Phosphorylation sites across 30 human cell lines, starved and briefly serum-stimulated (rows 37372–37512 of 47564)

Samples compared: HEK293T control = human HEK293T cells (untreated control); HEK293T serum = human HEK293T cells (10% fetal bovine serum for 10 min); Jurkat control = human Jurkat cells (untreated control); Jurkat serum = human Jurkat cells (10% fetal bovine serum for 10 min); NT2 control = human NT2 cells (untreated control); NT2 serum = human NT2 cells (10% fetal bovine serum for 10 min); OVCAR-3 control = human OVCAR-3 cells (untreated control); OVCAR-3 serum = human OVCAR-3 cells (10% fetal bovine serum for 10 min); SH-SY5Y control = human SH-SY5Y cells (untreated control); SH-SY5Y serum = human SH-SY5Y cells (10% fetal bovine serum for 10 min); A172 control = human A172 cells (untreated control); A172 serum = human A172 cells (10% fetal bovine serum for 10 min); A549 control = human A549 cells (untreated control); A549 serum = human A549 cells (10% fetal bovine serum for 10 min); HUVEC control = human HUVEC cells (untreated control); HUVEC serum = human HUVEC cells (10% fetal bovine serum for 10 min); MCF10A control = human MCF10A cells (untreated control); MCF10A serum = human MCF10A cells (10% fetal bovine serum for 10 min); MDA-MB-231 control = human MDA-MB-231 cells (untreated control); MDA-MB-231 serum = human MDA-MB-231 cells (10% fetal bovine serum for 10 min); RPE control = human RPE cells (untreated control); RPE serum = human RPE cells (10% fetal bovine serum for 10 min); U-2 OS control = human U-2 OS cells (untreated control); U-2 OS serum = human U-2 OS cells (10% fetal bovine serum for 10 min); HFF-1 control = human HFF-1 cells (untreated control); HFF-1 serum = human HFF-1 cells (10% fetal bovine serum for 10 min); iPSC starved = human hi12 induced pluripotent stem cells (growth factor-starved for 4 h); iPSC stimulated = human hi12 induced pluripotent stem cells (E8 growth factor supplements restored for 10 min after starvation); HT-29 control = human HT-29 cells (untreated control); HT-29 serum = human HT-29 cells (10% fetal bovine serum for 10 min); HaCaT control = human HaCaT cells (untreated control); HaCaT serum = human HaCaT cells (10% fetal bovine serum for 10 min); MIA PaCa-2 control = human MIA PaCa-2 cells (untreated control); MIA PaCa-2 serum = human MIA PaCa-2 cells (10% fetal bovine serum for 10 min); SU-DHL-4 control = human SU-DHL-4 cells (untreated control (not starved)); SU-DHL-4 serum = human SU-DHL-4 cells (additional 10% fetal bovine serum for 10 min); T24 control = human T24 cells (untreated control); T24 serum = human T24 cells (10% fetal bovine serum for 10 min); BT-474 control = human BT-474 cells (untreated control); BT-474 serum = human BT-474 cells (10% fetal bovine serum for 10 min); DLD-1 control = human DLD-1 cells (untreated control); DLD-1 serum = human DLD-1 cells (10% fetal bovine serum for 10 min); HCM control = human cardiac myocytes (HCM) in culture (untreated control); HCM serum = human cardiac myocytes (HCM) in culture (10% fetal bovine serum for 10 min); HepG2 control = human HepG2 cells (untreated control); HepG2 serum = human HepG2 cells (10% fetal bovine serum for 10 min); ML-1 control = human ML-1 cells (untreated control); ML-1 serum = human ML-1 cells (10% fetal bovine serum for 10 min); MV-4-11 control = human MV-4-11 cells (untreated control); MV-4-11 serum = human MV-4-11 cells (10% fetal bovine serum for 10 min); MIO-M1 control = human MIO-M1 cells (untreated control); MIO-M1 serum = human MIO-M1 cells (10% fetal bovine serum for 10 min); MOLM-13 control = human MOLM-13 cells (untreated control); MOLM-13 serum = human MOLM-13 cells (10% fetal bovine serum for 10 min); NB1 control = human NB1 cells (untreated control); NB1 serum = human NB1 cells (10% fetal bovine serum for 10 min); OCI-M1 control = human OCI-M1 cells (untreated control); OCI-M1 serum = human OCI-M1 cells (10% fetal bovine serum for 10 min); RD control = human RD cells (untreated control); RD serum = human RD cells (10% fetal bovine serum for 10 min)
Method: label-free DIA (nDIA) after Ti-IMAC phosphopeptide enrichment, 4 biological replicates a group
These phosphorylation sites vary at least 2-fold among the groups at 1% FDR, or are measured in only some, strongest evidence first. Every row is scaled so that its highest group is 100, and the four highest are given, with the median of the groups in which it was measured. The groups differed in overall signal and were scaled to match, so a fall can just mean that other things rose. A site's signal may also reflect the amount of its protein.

JPH3 S506 Junctophilin-3 [Q8WXH2] [U-2 OS serum (100), U-2 OS control (94), NT2 control (65), NT2 serum (56), median of 6 (56)]
NPM1 Y17 Nucleophosmin [P06748] [RD control (100), RD serum (2)]
PGAM1 S31 Phosphoglycerate mutase 1 [P18669] [RPE serum (100), U-2 OS serum (86), iPSC stimulated (83), MDA-MB-231 serum (75), median of 34 (27)]
C15orf39 T472 Uncharacterized protein C15orf39 [Q6ZRI6] [MV-4-11 control (100), MV-4-11 serum (74), OCI-M1 control (59), OCI-M1 serum (47), median of 10 (20)]
RIC1 S1015 Guanine nucleotide exchange factor subunit RIC1 [Q4ADV7] [OCI-M1 serum (100), OCI-M1 control (84), NT2 control (71), U-2 OS control (54), median of 10 (26)]
MAP1S S762 Microtubule-associated protein 1S [Q66K74] [A172 control (100), HUVEC control (94), MDA-MB-231 control (86), HUVEC serum (75), median of 34 (34)]
FBXO5 S98 F-box only protein 5 [Q9UKT4] [T24 control (100), MIO-M1 control (83), DLD-1 control (80), iPSC starved (71), median of 24 (22)]
AGBL5 S877 Cytosolic carboxypeptidase-like protein 5 [Q8NDL9] [HEK293T serum (100), NT2 control (99), HEK293T control (97), U-2 OS serum (71), median of 12 (54)]
KIT S746 Mast/stem cell growth factor receptor Kit [P10721] [OCI-M1 serum (100), OCI-M1 control (69), DLD-1 serum (43), DLD-1 control (2)]
KDM2B S848 Lysine-specific demethylase 2B [Q8NHM5] [iPSC starved (100), iPSC stimulated (3)]
TMEM132A Y98 Transmembrane protein 132A [Q24JP5] [HEK293T control (100), HEK293T serum (52), T24 serum (42), T24 control (2)]
PTPN6 S32 Tyrosine-protein phosphatase non-receptor type 6 [P29350] [MV-4-11 control (100), MOLM-13 control (66), MV-4-11 serum (64), MOLM-13 serum (61), median of 6 (61)]
NEURL1B S13 E3 ubiquitin-protein ligase NEURL1B [A8MQ27] [BT-474 serum (100), BT-474 control (82), NB1 serum (66), A172 control (43), median of 16 (32)]
ERICH5 S307 Glutamate-rich protein 5 [Q6P6B1] [A549 serum (100), iPSC stimulated (62), A549 control (41), iPSC starved (32), median of 10 (22)]
ELAVL1 S42 ELAV-like protein 1 [Q15717] [SU-DHL-4 control (100), SU-DHL-4 serum (74), MOLM-13 serum (61), MV-4-11 serum (53), median of 10 (50)]
PHF14 S603 PHD finger protein 14 [O94880] [MV-4-11 control (100), MV-4-11 serum (82), Jurkat serum (58), Jurkat control (5)]
NR2F1 T51 COUP transcription factor 1 [P10589] [RPE serum (100), MIA PaCa-2 serum (73), RPE control (72), MIA PaCa-2 control (59), median of 12 (39)]
CRYBG3 S50 Very large A-kinase anchor protein [Q68DQ2] [HCM serum (100), HCM control (95), HaCaT control (79), HaCaT serum (75), median of 8 (17)]
TIA1 S102 Cytotoxic granule associated RNA binding protein TIA1 [P31483] [RD serum (100), NT2 serum (71), DLD-1 control (46), DLD-1 serum (33), median of 8 (11)]
DTNB S535 Dystrobrevin beta [O60941] [SH-SY5Y control (100), SH-SY5Y serum (30), NB1 serum (15), NB1 control (15), median of 6 (15)]
COL17A1 T97 Collagen alpha-1(XVII) chain [Q9UMD9] [MCF10A serum (100), MCF10A control (97), HaCaT serum (6), HaCaT control (3)]
KAT6B T1275 Histone acetyltransferase KAT6B [Q8WYB5] [OCI-M1 control (100), OCI-M1 serum (81), U-2 OS serum (55), SH-SY5Y serum (35), median of 8 (27)]
BCAM T606 Basal cell adhesion molecule [P50895] [T24 serum (100), T24 control (74), HEK293T control (7), HEK293T serum (2)]
FTO S173 Alpha-ketoglutarate-dependent dioxygenase FTO [Q9C0B1] [MIO-M1 serum (100), MV-4-11 control (92), ML-1 serum (67), MV-4-11 serum (55), median of 20 (20)]
CDCA2 S726 Cell division cycle-associated protein 2 [Q69YH5] [MV-4-11 serum (100), MV-4-11 control (84), OCI-M1 control (31), OCI-M1 serum (3)]
BSN S3502 Protein bassoon [Q9UPA5] [NB1 control (100), NT2 serum (68), NT2 control (65), NB1 serum (61), median of 14 (19)]
NME3 S137 Nucleoside diphosphate kinase 3 [Q13232] [ML-1 serum (100), ML-1 control (91), HFF-1 control (12), HFF-1 serum (11)]
MPDZ T1609 Multiple PDZ domain protein [O75970] [MIO-M1 control (100), ML-1 control (77), NB1 control (67), iPSC starved (19), median of 8 (17)]
HCFC1 S598 Host cell factor 1 [P51610] [NB1 serum (100), HCM serum (96), NB1 control (92), OCI-M1 serum (91), median of 60 (67)]
KMT2B S1069 Histone-lysine N-methyltransferase 2B [Q9UMN6] [OCI-M1 serum (100), iPSC stimulated (89), T24 serum (87), OCI-M1 control (83), median of 16 (43)]
HELLS S115 Lymphoid-specific helicase [Q9NRZ9] [HEK293T control (100), HEK293T serum (63), NT2 control (63), DLD-1 control (45), median of 20 (22)]
CCDC14 S304 Coiled-coil domain-containing protein 14 [Q49A88] [T24 control (100), T24 serum (36), MV-4-11 control (8), MV-4-11 serum (3)]
TRAPPC9 T567 Trafficking protein particle complex subunit 9 [Q96Q05] [MOLM-13 serum (100), MOLM-13 control (3)]
NCL Y495 Nucleolin [P19338] [U-2 OS serum (100), MDA-MB-231 serum (41), NB1 control (5), NB1 serum (4), median of 6 (4)]
ENO2 T26 Gamma-enolase [P09104] [T24 serum (100), T24 control (95), HEK293T control (91), HEK293T serum (85), median of 10 (41)]
FOXK2 S61 Forkhead box protein K2 [Q01167] [MOLM-13 serum (100), OCI-M1 serum (97), OCI-M1 control (96), HepG2 serum (87), median of 18 (27)]
FARP1 S23 FERM, ARHGEF and pleckstrin domain-containing protein 1 [Q9Y4F1] [SH-SY5Y serum (100), BT-474 serum (63), BT-474 control (57), A172 serum (45), median of 12 (33)]
RAB43 S193 Ras-related protein Rab-43 [Q86YS6] [OVCAR-3 serum (100), Jurkat control (96), OVCAR-3 control (93), Jurkat serum (87), median of 16 (39)]
SLC4A3 S190 Anion exchange protein 3 [P48751] [NB1 control (100), NB1 serum (90), MIO-M1 serum (22), MIO-M1 control (2)]
CAMKK1 Y83 Calcium/calmodulin-dependent protein kinase kinase 1 [Q8N5S9] [OVCAR-3 control (100), OVCAR-3 serum (63), MDA-MB-231 control (55), HFF-1 control (51), median of 12 (26)]
DEK S131 Protein DEK [P35659] [MOLM-13 serum (100), MOLM-13 control (43), Jurkat serum (5), Jurkat control (4)]
CROCC S464 Rootletin [Q5TZA2] [HFF-1 serum (100), HFF-1 control (2)]
C19orf44 S185 Uncharacterized protein C19orf44 [Q9H6X5] [HEK293T control (100), HEK293T serum (99), SH-SY5Y control (49), SH-SY5Y serum (38), median of 12 (18)]
SYN3 S462 Synapsin-3 [O14994] [MCF10A control (100), MCF10A serum (17), iPSC stimulated (13), iPSC starved (11), median of 8 (8)]
BCCIP S12 BRCA2 and CDKN1A-interacting protein [Q9P287] [OVCAR-3 serum (100), RD serum (99), RD control (67), iPSC stimulated (56), median of 12 (36)]
PLPP4 S260 Phospholipid phosphatase 4 [Q5VZY2] [RPE serum (100), RPE control (52), MIO-M1 serum (13), MIO-M1 control (1)]
JPH1 S238 Junctophilin-1 [Q9HDC5] [OVCAR-3 control (100), OVCAR-3 serum (100), HEK293T control (82), NT2 control (50), median of 8 (46)]
LRRC59 T53 Leucine-rich repeat-containing protein 59 [Q96AG4] [RD control (100), ML-1 serum (76), RD serum (76), HepG2 serum (73), median of 8 (69)]
FNIP1 S593 Folliculin-interacting protein 1 [Q8TF40] [Jurkat control (100), Jurkat serum (40), MV-4-11 serum (14), SU-DHL-4 control (13), median of 8 (12)]
HOXA3 S265 Homeobox protein Hox-A3 [O43365] [HUVEC serum (100), HUVEC control (87), HEK293T control (79), U-2 OS serum (56), median of 6 (56)]
LTV1 S24 Protein LTV1 homolog [Q96GA3] [HEK293T control (100), HEK293T serum (36), HT-29 serum (5), HT-29 control (2)]
MGA S2960 MAX gene-associated protein [Q8IWI9] [HaCaT control (100), T24 serum (27), T24 control (24), HaCaT serum (14), median of 6 (14)]
NUP214 T1150 Nuclear pore complex protein Nup214 [P35658] [OVCAR-3 control (100), OVCAR-3 serum (98), T24 serum (23), T24 control (19), median of 6 (19)]
CEP41 S282 Centrosomal protein of 41 kDa [Q9BYV8] [SH-SY5Y control (100), MIO-M1 serum (99), MIO-M1 control (98), ML-1 control (87), median of 12 (21)]
ANLN S418 Anillin [Q9NQW6] [BT-474 serum (100), BT-474 control (64), HaCaT control (46), MIO-M1 serum (41), median of 12 (32)]
INO80D S742 INO80 complex subunit D [Q53TQ3] [U-2 OS serum (100), U-2 OS control (85), HT-29 serum (68), iPSC starved (64), median of 12 (58)]
CCAR2 S315 Cell cycle and apoptosis regulator protein 2 [Q8N163] [MOLM-13 control (100), MOLM-13 serum (72), MV-4-11 serum (4), MV-4-11 control (3)]
FAM171A1 S488 Protein FAM171A1 [Q5VUB5] [HUVEC control (100), A172 control (99), U-2 OS control (80), HUVEC serum (29), median of 6 (29)]
RRP8 S309 Ribosomal RNA-processing protein 8 [O43159] [ML-1 control (100), ML-1 serum (75), HepG2 control (54), HepG2 serum (42), median of 6 (42)]
LRP2 S4569 Low-density lipoprotein receptor-related protein 2 [P98164] [OVCAR-3 serum (100), OVCAR-3 control (36), BT-474 serum (22), BT-474 control (8)]
SIPA1L3 S1383 Signal-induced proliferation-associated 1-like protein 3 [O60292] [RPE serum (100), RPE control (7)]
PLK1 S383 Serine/threonine-protein kinase PLK1 [P53350] [Jurkat serum (100), Jurkat control (96), MV-4-11 serum (76), MV-4-11 control (62), median of 8 (13)]
RAD50 S470 DNA repair protein RAD50 [Q92878] [RD serum (100), RD control (65), ML-1 serum (17), ML-1 control (7), median of 6 (7)]
BORA S191 Protein aurora borealis [Q6PGQ7] [MCF10A serum (100), MCF10A control (2)]
LPIN1 S589 Phosphatidate phosphatase LPIN1 [Q14693] [HCM serum (100), HCM control (56), HFF-1 serum (40), ML-1 control (13), median of 6 (13)]
MAP10 S337 Microtubule-associated protein 10 [Q9P2G4] [MDA-MB-231 serum (100), MDA-MB-231 control (34), iPSC stimulated (17), MOLM-13 control (16), median of 8 (16)]
TPP2 Y645 Tripeptidyl-peptidase 2 [P29144] [SU-DHL-4 serum (100), SU-DHL-4 control (86), OCI-M1 serum (22), OCI-M1 control (20), median of 6 (20)]
ZBTB7B T168 Zinc finger and BTB domain-containing protein 7B [O15156] [MCF10A control (100), HT-29 control (83), BT-474 control (59), HT-29 serum (59), median of 6 (59)]
TACC2 T249 Transforming acidic coiled-coil-containing protein 2 [O95359] [OVCAR-3 control (100), OVCAR-3 serum (89), DLD-1 control (4), DLD-1 serum (3)]
COL4A6 T686 Collagen alpha-6(IV) chain [Q14031] [SU-DHL-4 serum (100), SU-DHL-4 control (2)]
SEMA4D T817 Semaphorin-4D [Q92854] [NT2 serum (100), iPSC stimulated (74), Jurkat serum (74), MOLM-13 serum (37), median of 10 (31)]
USP9Y S976 Ubiquitin carboxyl-terminal hydrolase 9Y [O00507] [HFF-1 serum (100), HFF-1 control (2)]
CEP78 S656 Centrosomal protein of 78 kDa [Q5JTW2] [NT2 control (100), MIO-M1 control (94), NT2 serum (44), HaCaT control (35), median of 8 (12)]
ZDHHC5 S370 Palmitoyltransferase ZDHHC5 [Q9C0B5] [HFF-1 control (100), HaCaT control (90), MCF10A control (34), A172 serum (33), median of 8 (23)]
HIVEP2 S1032 Transcription factor HIVEP2 [P31629] [RD control (100), RD serum (22), MCF10A control (18), NB1 control (6), median of 6 (6)]
PRKAG2 S65 5'-AMP-activated protein kinase subunit gamma-2 [Q9UGJ0] [MIA PaCa-2 serum (100), MCF10A serum (88), MIA PaCa-2 control (57), HEK293T serum (33), median of 10 (31)]
SNIP1 S74 and/or S76 Smad nuclear-interacting protein 1 [Q8TAD8] [HaCaT control (100), SU-DHL-4 control (94), SU-DHL-4 serum (85), MIA PaCa-2 serum (68), median of 20 (31)]
TOP2A S1474 DNA topoisomerase 2-alpha [P11388] [NT2 control (100), SU-DHL-4 control (91), NT2 serum (59), HaCaT control (48), median of 14 (18)]
KIAA1217 S809 Sickle tail protein homolog [Q5T5P2] [HepG2 control (100), HepG2 serum (96), MCF10A control (95), HT-29 control (92), median of 26 (35)]
MAP3K4 S1159 Mitogen-activated protein kinase kinase kinase 4 [Q9Y6R4] [HT-29 serum (100), MCF10A serum (95), U-2 OS serum (72), iPSC starved (69), median of 12 (34)]
WNK1 T48 Serine/threonine-protein kinase WNK1 [Q9H4A3] [MIO-M1 serum (100), MIO-M1 control (52), MCF10A serum (33), iPSC stimulated (10), median of 6 (10)]
FAM13A S260 Protein FAM13A [O94988] [HFF-1 serum (100), NB1 control (98), NB1 serum (95), HFF-1 control (89), median of 12 (54)]
EP400 S721 E1A-binding protein p400 [Q96L91] [BT-474 serum (100), MV-4-11 serum (81), MV-4-11 control (72), iPSC stimulated (59), median of 10 (51)]
ZEB2 S778 Zinc finger E-box-binding homeobox 2 [O60315] [MV-4-11 control (100), MV-4-11 serum (77), SH-SY5Y control (68), SH-SY5Y serum (66), median of 6 (66)]
ETAA1 S894 Ewing's tumor-associated antigen 1 [Q9NY74] [SU-DHL-4 control (100), SU-DHL-4 serum (90), SH-SY5Y control (54), Jurkat control (32), median of 14 (23)]
AFDN T1334 Afadin [P55196] [HepG2 serum (100), HepG2 control (92), MIO-M1 serum (43), MIO-M1 control (34), median of 6 (34)]
VIPR2 S429 Vasoactive intestinal polypeptide receptor 2 [P41587] [NB1 control (100), NB1 serum (89), HEK293T control (11), HEK293T serum (6)]
SF3B1 S455 Splicing factor 3B subunit 1 [O75533] [MOLM-13 serum (100), MOLM-13 control (73), NT2 control (21), RD control (19), median of 8 (9)]
SNRPA T148 U1 small nuclear ribonucleoprotein A [P09012] [U-2 OS serum (100), U-2 OS control (94), Jurkat serum (26), MDA-MB-231 serum (13), median of 6 (13)]
HNRNPU T286 Heterogeneous nuclear ribonucleoprotein U [Q00839] [MOLM-13 serum (100), HEK293T control (77), MOLM-13 control (71), MCF10A control (58), median of 16 (29)]
TSPAN10 S7 Tetraspanin-10 [Q9H1Z9] [HCM serum (100), RPE serum (99), RPE control (59), HCM control (55), median of 6 (55)]
OFD1 S986 Centriole and centriolar satellite protein OFD1 [O75665] [NT2 serum (100), DLD-1 serum (93), A549 control (82), BT-474 serum (76), median of 22 (38)]
API5 S485 Apoptosis inhibitor 5 [Q9BZZ5] [NT2 control (100), T24 control (87), OVCAR-3 serum (60), T24 serum (48), median of 8 (45)]
FLG S3001 Filaggrin [P20930] [OVCAR-3 control (100), OVCAR-3 serum (64), HaCaT control (14), HaCaT serum (7)]
TBX5 T13 T-box transcription factor TBX5 [Q99593] [NB1 control (100), NB1 serum (96), HFF-1 serum (12), HFF-1 control (7)]
SHROOM3 S660 Protein Shroom3 [Q8TF72] [DLD-1 control (100), OVCAR-3 control (39), DLD-1 serum (12), OVCAR-3 serum (1)]
PDGFRA Y849 Platelet-derived growth factor receptor alpha [P16234] [HCM serum (100), HCM control (38), HFF-1 serum (17), MIO-M1 serum (5), median of 6 (5)]
SYCE2 S181 Synaptonemal complex central element protein 2 [Q6PIF2] [Jurkat serum (100), Jurkat control (100), BT-474 control (57), DLD-1 control (28), median of 6 (28)]
ZC3H13 S1657 Zinc finger CCCH domain-containing protein 13 [Q5T200] [SU-DHL-4 control (100), SU-DHL-4 serum (77), MOLM-13 serum (74), MOLM-13 control (71), median of 20 (33)]
AHNAK2 S3816 Protein AHNAK2 [Q8IVF2] [A172 serum (100), A172 control (82), MDA-MB-231 control (7), MDA-MB-231 serum (3)]
MKI67 T2328 Proliferation marker protein Ki-67 [P46013] [OVCAR-3 control (100), OVCAR-3 serum (92), T24 serum (42), U-2 OS serum (38), median of 8 (24)]
CDK13 S358 Cyclin-dependent kinase 13 [Q14004] [SH-SY5Y control (100), SU-DHL-4 serum (96), SH-SY5Y serum (95), NT2 control (86), median of 60 (37)]
ZNF292 S1462 Zinc finger protein 292 [O60281] [RPE serum (100), MV-4-11 serum (67), DLD-1 serum (64), T24 serum (59), median of 34 (34)]
TTC9 S105 Tetratricopeptide repeat protein 9A [Q92623] [iPSC stimulated (100), iPSC starved (96), NB1 serum (17), NB1 control (13)]
PRP4K Y690 Serine/threonine-protein kinase PRP4 homolog [Q13523] [A549 control (100), HT-29 serum (82), HT-29 control (67), A549 serum (5)]
SEC24C Y300 Protein transport protein Sec24C [P53992] [MV-4-11 control (100), MV-4-11 serum (89), BT-474 serum (9), BT-474 control (9)]
PLEKHG1 S595 Pleckstrin homology domain-containing family G member 1 [Q9ULL1] [OVCAR-3 control (100), OVCAR-3 serum (3)]
ASPM T1869 Abnormal spindle-like microcephaly-associated protein [Q8IZT6] [A549 serum (100), A549 control (2)]
TC2N S218 Tandem C2 domains nuclear protein [Q8N9U0] [BT-474 serum (100), BT-474 control (73), iPSC stimulated (7), iPSC starved (5)]
CCNYL1 S161 Cyclin-Y-like protein 1 [Q8N7R7] [SH-SY5Y control (100), HepG2 serum (62), HepG2 control (44), SH-SY5Y serum (13), median of 6 (13)]
LMNB1 S279 Lamin-B1 [P20700] [SU-DHL-4 control (100), NB1 serum (75), NB1 control (74), SU-DHL-4 serum (59), median of 14 (32)]
MIEN1 S2 Migration and invasion enhancer 1 [Q9BRT3] [BT-474 control (100), BT-474 serum (97), SU-DHL-4 control (20), Jurkat control (19), median of 6 (19)]
MLH3 S753 DNA mismatch repair protein Mlh3 [Q9UHC1] [BT-474 control (100), HT-29 control (99), HCM control (72), HCM serum (33), median of 8 (17)]
ITPRID2 S923 Protein ITPRID2 [P28290] [RPE control (100), HUVEC serum (68), HUVEC control (56), A172 control (55), median of 16 (30)]
C2CD2L S638 Phospholipid transfer protein C2CD2L [O14523] [OCI-M1 serum (100), ML-1 serum (61), OCI-M1 control (54), MIO-M1 control (53), median of 14 (24)]
LGALS1 S39 Galectin-1 [P09382] [HFF-1 control (100), HCM control (61), HFF-1 serum (52), ML-1 control (39), median of 20 (17)]
HAPLN3 S130 Hyaluronan and proteoglycan link protein 3 [Q96S86] [HUVEC serum (100), HUVEC control (54), MIO-M1 serum (7), MIO-M1 control (5)]
AFF4 Y502 AF4/FMR2 family member 4 [Q9UHB7] [NB1 control (100), NB1 serum (73), OCI-M1 control (5), OCI-M1 serum (4)]
ZC3H7B S223 Zinc finger CCCH domain-containing protein 7B [Q9UGR2] [OCI-M1 serum (100), OCI-M1 control (2)]
RARS1 Y323 Arginine--tRNA ligase, cytoplasmic [P54136] [MV-4-11 serum (100), MV-4-11 control (82), SU-DHL-4 control (65), SU-DHL-4 serum (63), median of 8 (18)]
MKI67 S1451 Proliferation marker protein Ki-67 [P46013] [HEK293T control (100), HEK293T serum (70), HCM serum (22), HCM control (5)]
SYN2 S341 Synapsin-2 [Q92777] [NB1 control (100), NB1 serum (94), iPSC starved (8), iPSC stimulated (7)]
KLHL26 S426 Kelch-like protein 26 [Q53HC5] [MIA PaCa-2 serum (100), MDA-MB-231 serum (50), ML-1 serum (42), MIA PaCa-2 control (37), median of 14 (26)]
PSMC5 T109 26S proteasome regulatory subunit 8 [P62195] [NT2 control (100), NT2 serum (51), ML-1 control (10), DLD-1 serum (9), median of 8 (6)]
LRRFIP2 S276 Leucine-rich repeat flightless-interacting protein 2 [Q9Y608] [HFF-1 serum (100), HFF-1 control (83), MIO-M1 serum (63), MDA-MB-231 serum (31), median of 8 (26)]
ARHGAP20 S704 Rho GTPase-activating protein 20 [Q9P2F6] [HCM control (100), HCM serum (89), HFF-1 control (41), ML-1 serum (40), median of 6 (40)]
UNC13B S436 Protein unc-13 homolog B [O14795] [SH-SY5Y control (100), SH-SY5Y serum (76), MIO-M1 serum (38), MIA PaCa-2 control (29), median of 8 (16)]
ZMYM6 S378 Zinc finger MYM-type protein 6 [O95789] [iPSC starved (100), OCI-M1 control (92), Jurkat control (84), iPSC stimulated (75), median of 22 (41)]
TPD52 S36 Tumor protein D52 [P55327] [BT-474 serum (100), BT-474 control (83), HT-29 control (17), HT-29 serum (13)]
CIT S1993 Citron Rho-interacting kinase [O14578] [OVCAR-3 serum (100), U-2 OS control (95), Jurkat serum (92), OVCAR-3 control (87), median of 22 (52)]
MAST2 S1254 Microtubule-associated serine/threonine-protein kinase 2 [Q6P0Q8] [HT-29 control (100), HCM control (90), HT-29 serum (34), HCM serum (6)]
IQSEC1 S515 IQ motif and SEC7 domain-containing protein 1 [Q6DN90] [SH-SY5Y serum (100), SH-SY5Y control (93), OCI-M1 serum (77), OCI-M1 control (76), median of 6 (76)]
NUP205 Y581 Nuclear pore complex protein Nup205 [Q92621] [OCI-M1 serum (100), HEK293T serum (88), SH-SY5Y serum (71), OCI-M1 control (47), median of 8 (25)]
FLG S2029 Filaggrin [P20930] [OVCAR-3 control (100), OVCAR-3 serum (64), HaCaT control (12), HaCaT serum (7)]
SORBS2 Y232 Sorbin and SH3 domain-containing protein 2 [O94875] [RPE control (100), RPE serum (2)]
ZNF646 T1030 Zinc finger protein 646 [O15015] [SU-DHL-4 control (100), MV-4-11 serum (92), MV-4-11 control (85), OCI-M1 control (77), median of 12 (26)]
HCN4 S1031 Potassium/sodium hyperpolarization-activated cyclic nucleotide-gated channel 4 [Q9Y3Q4] [NT2 control (100), NT2 serum (74), NB1 control (11), NB1 serum (5)]
BRSK2 T463 Serine/threonine-protein kinase BRSK2 [Q8IWQ3] [iPSC starved (100), iPSC stimulated (99), NT2 serum (97), NT2 control (94), median of 10 (33)]
AURKB T73 Aurora kinase B [Q96GD4] [OCI-M1 control (100), OCI-M1 serum (88), SU-DHL-4 serum (22), SU-DHL-4 control (20), median of 10 (11)]
CAPG Y2 Macrophage-capping protein [P40121] [MV-4-11 control (100), MV-4-11 serum (96), MOLM-13 control (44), MOLM-13 serum (40), median of 6 (40)]
DST S2551 Dystonin [Q03001] [T24 serum (100), HCM serum (84), T24 control (31), HCM control (3)]